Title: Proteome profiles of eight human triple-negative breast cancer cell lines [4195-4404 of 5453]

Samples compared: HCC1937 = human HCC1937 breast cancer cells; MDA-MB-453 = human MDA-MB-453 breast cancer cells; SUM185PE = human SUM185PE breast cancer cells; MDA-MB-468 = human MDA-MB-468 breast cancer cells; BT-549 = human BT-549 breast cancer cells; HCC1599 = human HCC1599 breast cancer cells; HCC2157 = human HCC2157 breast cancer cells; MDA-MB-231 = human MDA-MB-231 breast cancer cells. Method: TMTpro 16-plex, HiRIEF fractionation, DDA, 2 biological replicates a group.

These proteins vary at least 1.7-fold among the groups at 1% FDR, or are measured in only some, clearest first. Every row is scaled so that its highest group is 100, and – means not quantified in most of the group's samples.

gene name	description	HCC1937	MDA-MB-453	SUM185PE	MDA-MB-468	BT-549	HCC1599	HCC2157	MDA-MB-231
HADH	Hydroxyacyl-coenzyme A dehydrogenase, mitochondrial	53	88	64	60	59	60	100	63
CEP250	Centrosome-associated protein CEP250	93	97	76	58	67	73	48	100
ORC6	Origin recognition complex subunit 6	100	95	55	86	68	99	74	66
STBD1	Starch-binding domain-containing protein 1	75	50	85	93	100	71	63	99
SPR	Sepiapterin reductase	83	84	100	74	46	68	93	63
ZNF281	Zinc finger protein 281	63	100	59	82	93	95	56	67
MROH1	maestro heat like repeat family member 1	59	49	52	38	37	39	100	64
MAPKAPK5	MAP kinase-activated protein kinase 5	57	55	100	61	53	68	54	69
SLC25A4	ADP/ATP translocase 1	39	48	61	42	40	45	100	48
PTGES2	Prostaglandin E synthase 2	75	70	82	51	57	74	100	62
RHBDF2	Inactive rhomboid protein 2	57	52	51	100	53	99	92	81
GRPEL2	GrpE protein homolog 2, mitochondrial	71	48	74	73	95	66	100	56
CCNA2	Cyclin-A2	92	80	52	75	98	100	68	91
METTL15	12S rRNA N(4)-cytidine methyltransferase METTL15	63	72	55	100	62	56	58	54
YTHDF2	YTH domain-containing family protein 2	57	82	52	65	100	81	77	80
GPX4	Phospholipid hydroperoxide glutathione peroxidase GPX4	51	85	100	80	84	87	95	53
NIPSNAP2	Protein NipSnap homolog 2	76	56	48	100	58	69	69	50
ZNF639	Zinc finger protein 639	57	84	60	53	57	100	82	57
RAB11A	RAB11A, member RAS oncogene family	77	81	100	66	53	74	61	64
USP48	Ubiquitin carboxyl-terminal hydrolase 48	43	76	51	43	58	57	100	49
CENPB	Major centromere autoantigen B	78	63	100	58	91	66	50	66
MAGEF1	Melanoma-associated antigen F1	100	65	50	50	42	56	55	38
GM2A	Ganglioside GM2 activator	67	69	91	100	46	63	61	47
CDCA7L	Cell division cycle-associated 7-like protein	73	44	47	72	64	71	100	67
ARMC7	armadillo repeat containing 7	67	100	44	57	49	62	43	48
AACS	Acetoacetyl-CoA synthetase	57	72	65	65	39	100	67	68
RWDD2B	RWD domain-containing protein 2B	63	83	54	100	82	62	96	68
EXT1	Exostosin-1	48	55	47	48	96	49	100	77
GNPDA2	Glucosamine-6-phosphate deaminase 2	46	77	100	70	91	80	77	79
KDM4B	lysine demethylase 4B	47	82	73	55	66	95	100	66
HELZ2	helicase with zinc finger 2	59	56	38	59	100	45	72	56
FOXO1	Forkhead box protein O1	100	70	55	68	49	59	42	48
DALRD3	DALR anticodon-binding domain-containing protein 3	57	100	94	49	48	56	49	76
SLC12A2	Solute carrier family 12 member 2	37	83	100	91	56	39	61	47
ARL8B	ADP-ribosylation factor-like protein 8B	49	60	92	43	100	61	88	72
APIP	Methylthioribulose-1-phosphate dehydratase	55	55	66	100	69	77	54	77
GTPBP4	GTP-binding protein 4	50	55	49	56	57	72	100	58
IPO4	Importin-4	78	84	100	62	88	50	72	78
CDCA8	Borealin	100	59	43	84	99	86	68	71
HDAC6	Protein deacetylase HDAC6	44	65	53	81	50	53	65	100
PRDX6	Peroxiredoxin-6	100	40	56	54	41	52	45	50
SLC12A9	Solute carrier family 12 member 9	46	52	66	88	99	62	100	68
TIGD5	Tigger transposable element-derived protein 5	93	88	68	53	88	100	78	71
PSPC1	Paraspeckle component 1	54	60	51	41	54	100	56	37
GINS4	DNA replication complex GINS protein SLD5	100	60	45	64	77	50	51	45
USP13	ubiquitin specific peptidase 13	83	100	49	52	95	59	76	90
GRAMD2B	GRAM domain containing 2B	81	60	45	80	89	47	78	100
ANXA7	Annexin A7	52	56	66	56	53	54	100	57
MVD	Diphosphomevalonate decarboxylase	81	67	54	100	53	63	72	49
CEP135	Centrosomal protein of 135 kDa	100	98	72	66	60	81	41	89
CRAMP1	Protein cramped-like	48	100	54	70	56	68	57	47
ZYX	Zyxin	100	45	64	78	90	50	59	88
ABHD17A	abhydrolase domain containing 17A, depalmitoylase	86	86	95	79	100	68	55	76
RNF187	E3 ubiquitin-protein ligase RNF187	74	48	71	100	61	53	51	46
C17orf80	chromosome 17 open reading frame 80	60	42	52	50	53	67	100	61
RAB28	Ras-related protein Rab-28	54	72	100	75	89	94	60	96
MTX3	Metaxin-3	64	56	100	54	56	44	67	75
IWS1	Protein IWS1 homolog	64	58	60	57	52	100	87	47
CDC42EP4	Cdc42 effector protein 4	100	52	47	92	52	97	63	56
KIF1C	Kinesin-like protein KIF1C	77	61	97	77	100	54	98	62
NPTN	Neuroplastin	80	53	70	64	71	100	66	73
ARAF	Serine/threonine-protein kinase A-Raf	43	80	59	69	73	46	99	100
LAS1L	Ribosomal biogenesis protein LAS1L	57	50	67	57	86	68	100	70
SH2B1	SH2B adapter protein 1	67	100	54	77	85	78	62	65
OXA1L	Mitochondrial inner membrane protein OXA1L	84	83	76	69	92	56	100	86
STRN3	Striatin-3	62	99	100	51	66	65	49	81
MCM6	DNA replication licensing factor MCM6	73	73	40	62	62	74	100	58
AKAP13	A-kinase anchor protein 13	57	49	60	73	80	100	54	74
IKZF5	Zinc finger protein Pegasus	89	58	75	43	76	100	76	71
RPRD1A	Regulation of nuclear pre-mRNA domain-containing protein 1A	42	92	42	67	72	100	78	66
RNF20	E3 ubiquitin-protein ligase BRE1A	100	86	95	48	42	71	44	52
DNAJB14	DnaJ homolog subfamily B member 14	100	92	100	77	66	46	46	90
NELFA	Negative elongation factor A	55	55	72	46	53	100	53	49
ATP5F1B	ATP synthase F(1) complex subunit beta, mitochondrial	55	100	77	65	70	82	91	65
SELENOF	Selenoprotein F	100	46	61	73	54	65	58	37
MRE11	Double-strand break repair protein MRE11	71	93	55	63	63	68	93	100
GNB2	Guanine nucleotide-binding protein G(I)/G(S)/G(T) subunit beta-2	51	62	72	100	75	73	58	88
CAMKK2	Calcium/calmodulin-dependent protein kinase kinase 2	55	56	100	62	56	61	69	63
TMEM192	Transmembrane protein 192	88	71	69	60	100	49	91	61
ATXN7L3	Ataxin-7-like protein 3	61	44	69	48	44	100	46	58
LYSMD2	LysM and putative peptidoglycan-binding domain-containing protein 2	85	83	57	100	48	81	71	75
NEK4	Serine/threonine-protein kinase Nek4	63	100	55	72	63	51	63	82
TMEM201	transmembrane protein 201	59	61	56	52	78	58	100	56
ELF2	ETS-related transcription factor Elf-2	89	100	72	64	63	77	55	58
SELENOT	Thioredoxin reductase-like selenoprotein T	100	72	78	66	66	60	85	43
ZNF324	Zinc finger protein 324A	100	99	91	80	84	56	92	68
NOTCH2	Neurogenic locus notch homolog protein 2	65	81	54	54	100	88	66	83
TEPSIN	TEPSIN adaptor related protein complex 4 accessory protein	60	63	62	77	56	100	95	88
PTPRS	Receptor-type tyrosine-protein phosphatase S	73	57	52	50	100	65	77	56
GOLM2	Protein GOLM2	74	100	69	58	57	49	39	50
PIBF1	Progesterone-induced-blocking factor 1	94	62	57	72	100	61	45	90
RDH13	Retinol dehydrogenase 13	83	59	60	50	59	54	100	46
SHMT1	Serine hydroxymethyltransferase, cytosolic	76	90	50	47	54	51	100	52
MFAP3L	Microfibrillar-associated protein 3-like	76	66	100	66	74	81	95	47
KRT19	keratin 19	62	57	85	77	47	100	62	71
ZNF638	Zinc finger protein 638	55	71	65	74	48	100	54	48
ATP6V0D1	V-type proton ATPase subunit d 1	83	100	80	51	81	54	74	68
SCAMP1	Secretory carrier-associated membrane protein 1	45	55	100	55	74	58	77	58
POMK	Protein O-mannose kinase	79	56	94	60	100	78	73	56
PRR14L	Protein PRR14L	55	100	85	59	63	80	76	53
MMS19	MMS19 nucleotide excision repair protein homolog	44	79	71	54	60	76	70	100
LSM11	U7 snRNA-associated Sm-like protein LSm11	53	67	72	79	94	100	60	71
FCSK	L-fucose kinase	52	97	65	51	47	83	100	47
ATG4A	autophagy related 4A cysteine peptidase	53	90	59	100	75	72	55	79
CDK5RAP2	CDK5 regulatory subunit associated protein 2	66	100	62	60	80	73	43	75
HAUS6	HAUS augmin-like complex subunit 6	66	58	51	59	100	78	98	69
FIS1	Mitochondrial fission 1 protein	58	39	100	53	50	50	95	69
TMED10	Transmembrane emp24 domain-containing protein 10	52	74	100	54	58	45	74	67
WDR36	WD repeat-containing protein 36	40	47	46	62	51	65	100	62
SMARCC1	SWI/SNF complex subunit SMARCC1	59	97	100	71	99	83	81	57
STAU2	Double-stranded RNA-binding protein Staufen homolog 2	75	64	58	59	76	100	73	52
NAP1L1	nucleosome assembly protein 1 like 1	64	44	56	48	60	42	38	100
KIF21A	Kinesin-like protein KIF21A	53	84	100	51	43	79	40	48
RNF169	E3 ubiquitin-protein ligase RNF169	70	96	53	76	62	100	61	67
MECP2	Methyl-CpG-binding protein 2	63	70	84	100	77	45	48	69
BORA	Protein aurora borealis	100	60	53	70	70	77	53	67
POMGNT1	Protein O-linked-mannose beta-1,2-N-acetylglucosaminyltransferase 1	56	100	44	85	99	63	89	95
CENPM	centromere protein M	69	98	51	94	79	91	100	81
TBL3	Transducin beta-like protein 3	43	48	46	63	54	75	100	61
POLD4	DNA polymerase delta subunit 4	100	56	63	60	49	37	42	69
STK4	Serine/threonine-protein kinase 4	68	49	71	56	100	55	54	77
DGKZ	Diacylglycerol kinase zeta	53	71	100	68	52	73	76	62
ECHS1	Enoyl-CoA hydratase, mitochondrial	100	86	91	67	50	72	75	67
PURB	Transcriptional regulator protein Pur-beta	57	54	100	77	66	46	52	65
FLOT2	Flotillin-2	72	79	98	83	57	68	48	100
CPEB3	Cytoplasmic polyadenylation element-binding protein 3	64	69	100	68	57	72	48	57
MKRN1	E3 ubiquitin-protein ligase makorin-1	61	59	100	91	52	69	68	67
NUDT8	Mitochondrial coenzyme A diphosphatase NUDT8	60	92	87	100	46	70	98	53
TUSC3	tumor suppressor candidate 3	42	54	100	40	49	48	38	52
ZC3H13	Zinc finger CCCH domain-containing protein 13	100	88	78	62	84	96	41	55
TADA1	Transcriptional adapter 1	60	67	64	55	63	100	81	44
CCDC22	Coiled-coil domain-containing protein 22	80	100	56	83	79	70	65	93
ARHGAP12	Rho GTPase-activating protein 12	86	62	100	57	96	64	66	90
CIP2A	Protein CIP2A	82	79	45	76	100	61	42	98
ERCC6	Chimeric ERCC6-PGBD3 protein	69	62	74	65	100	52	60	81
UBXN4	UBX domain-containing protein 4	96	100	82	88	57	62	73	100
COPG2	Coatomer subunit gamma-2	51	65	64	79	54	60	74	100
FNIP1	folliculin interacting protein 1	54	69	92	77	100	53	90	77
RCN2	Reticulocalbin-2	100	41	70	56	44	84	44	54
TNPO2	Transportin-2	77	86	63	56	50	84	100	61
CLIC1	Chloride intracellular channel protein 1	71	46	65	73	70	47	45	100
ZBTB40	Zinc finger and BTB domain-containing protein 40	52	100	62	57	62	84	83	58
PRRX2	Paired mesoderm homeobox protein 2	64	44	48	79	99	100	57	49
ALDH9A1	4-trimethylaminobutyraldehyde dehydrogenase	72	98	62	62	50	100	79	76
EHD1	EH domain-containing protein 1	100	47	67	68	61	55	48	86
CCM2	CCM2 scaffold protein	69	90	100	75	93	58	60	86
APOL6	Apolipoprotein L6	94	51	100	82	98	75	80	70
EFNB2	Ephrin-B2	92	96	96	69	100	70	49	59
PCGF3	Polycomb group RING finger protein 3	69	100	87	61	72	99	71	51
PRDX4	Peroxiredoxin-4	55	63	60	65	100	54	74	67
ARHGEF1	Rho guanine nucleotide exchange factor 1	62	72	49	83	60	61	65	100
OGFRL1	Opioid growth factor receptor-like protein 1	56	51	44	53	100	48	53	90
RUSC2	AP-4 complex accessory subunit RUSC2	53	58	47	100	90	68	72	99
GPRASP2	G-protein coupled receptor-associated sorting protein 2	56	56	58	48	68	57	85	100
HELZ	Probable helicase with zinc finger domain	47	100	57	44	47	70	76	53
MTIF2	Translation initiation factor IF-2, mitochondrial	59	71	64	62	53	100	96	73
XPR1	Solute carrier family 53 member 1	49	69	46	50	100	57	53	56
NOC3L	Nucleolar complex protein 3 homolog	55	61	66	69	100	95	67	93
JARID2	Protein Jumonji	52	80	65	98	69	93	100	89
SH3RF1	E3 ubiquitin-protein ligase SH3RF1	86	72	63	75	66	51	66	100
GKAP1	G kinase-anchoring protein 1	76	57	63	100	43	82	47	85
GOLGA5	Golgin subfamily A member 5	86	80	100	52	63	50	58	62
MTG1	mitochondrial ribosome associated GTPase 1	100	100	61	69	57	89	90	85
SPCS3	Signal peptidase complex subunit 3	78	83	100	91	77	56	93	96
APPBP2	Amyloid protein-binding protein 2	47	100	40	46	52	59	63	66
S100A13	Protein S100-A13	100	74	88	81	46	38	67	69
RUFY1	RUN and FYVE domain-containing protein 1	79	63	68	66	65	60	51	100
PANX1	Pannexin-1	55	69	74	52	100	53	46	79
EIF4G1	Eukaryotic translation initiation factor 4 gamma 1	100	74	73	59	65	78	54	70
CIC	Protein capicua homolog	78	100	85	64	63	62	46	62
XRCC1	X-ray repair cross complementing 1	76	100	55	82	54	76	62	61
WASF1	Actin-binding protein WASF1	66	64	76	100	88	63	48	68
RAB43	Ras-related protein Rab-43	97	78	55	86	66	47	100	93
KMT5A	N-lysine methyltransferase KMT5A	54	100	84	54	68	56	56	79
WDR45	WD repeat domain 45	47	100	60	62	80	49	78	93
SPATA7	Spermatogenesis-associated protein 7	67	52	100	51	95	54	50	61
TRMT12	tRNA wybutosine-synthesizing protein 2 homolog	100	48	62	56	80	73	85	70
UTP18	U3 small nucleolar RNA-associated protein 18 homolog	61	57	63	76	67	100	90	79
KALRN	kalirin RhoGEF kinase	60	49	67	60	76	52	66	100
SNTA1	Alpha-1-syntrophin	100	98	50	93	89	63	66	73
SGMS1	sphingomyelin synthase 1	45	43	64	62	100	46	47	72
TEP1	Telomerase protein component 1	63	49	53	100	64	43	44	60
UBE2O	(E3-independent) E2 ubiquitin-conjugating enzyme	66	97	77	81	51	100	53	58
BAG4	BAG family molecular chaperone regulator 4	95	56	73	67	100	94	41	62
NAT10	RNA cytidine acetyltransferase	44	58	52	75	55	100	86	69
DTD2	D-aminoacyl-tRNA deacylase 2	78	100	80	53	53	67	66	74
GGA2	ADP-ribosylation factor-binding protein GGA2	64	100	60	57	71	67	53	53
KCTD1	potassium channel tetramerization domain containing 1	100	82	61	100	89	81	70	55
GTF3C4	General transcription factor 3C polypeptide 4	47	64	60	51	60	97	100	50
POMP	Proteasome maturation protein	97	50	46	51	42	100	40	47
TMCC3	Transmembrane and coiled-coil domain protein 3	100	47	72	50	71	71	46	88
MGST1	Microsomal glutathione S-transferase 1	78	86	38	72	42	48	100	88
ACAA1	3-ketoacyl-CoA thiolase, peroxisomal	85	94	100	63	54	72	65	69
SMYD5	Protein-lysine N-trimethyltransferase SMYD5	57	76	86	54	64	91	92	100
GAK	Cyclin-G-associated kinase	41	75	95	56	75	79	100	60
PCMTD1	Protein-L-isoaspartate O-methyltransferase domain-containing protein 1	100	47	91	45	55	57	75	50
GIPC1	PDZ domain-containing protein GIPC1	100	54	72	92	49	63	64	58
NUDT6	Nucleoside diphosphate-linked moiety X motif 6	58	100	54	73	65	90	86	91
DENND5A	DENN domain containing 5A	53	52	61	58	100	54	67	68
CDYL	Chromodomain Y-like protein	55	89	75	95	82	80	100	93
KIF2A	Kinesin-like protein KIF2A	47	71	80	65	100	69	68	77
NDUFAF7	Protein arginine methyltransferase NDUFAF7, mitochondrial	73	65	78	90	57	96	100	61
AMOTL1	Angiomotin-like protein 1	100	63	62	55	51	55	51	79
INPP5A	inositol polyphosphate-5-phosphatase A	96	65	100	62	47	70	70	61
CRLF3	Cytokine receptor-like factor 3	69	65	51	67	65	100	59	89
RBM41	RNA-binding protein 41	56	60	61	95	69	100	82	57
ARL8A	ADP-ribosylation factor-like protein 8A	50	69	88	58	63	96	100	54
ATP2C2	Calcium-transporting ATPase type 2C member 2	69	90	100	65	39	43	52	38
RAD17	Cell cycle checkpoint protein RAD17	55	100	94	57	82	76	76	84
MTCH1	Mitochondrial carrier homolog 1	39	61	53	61	59	40	100	85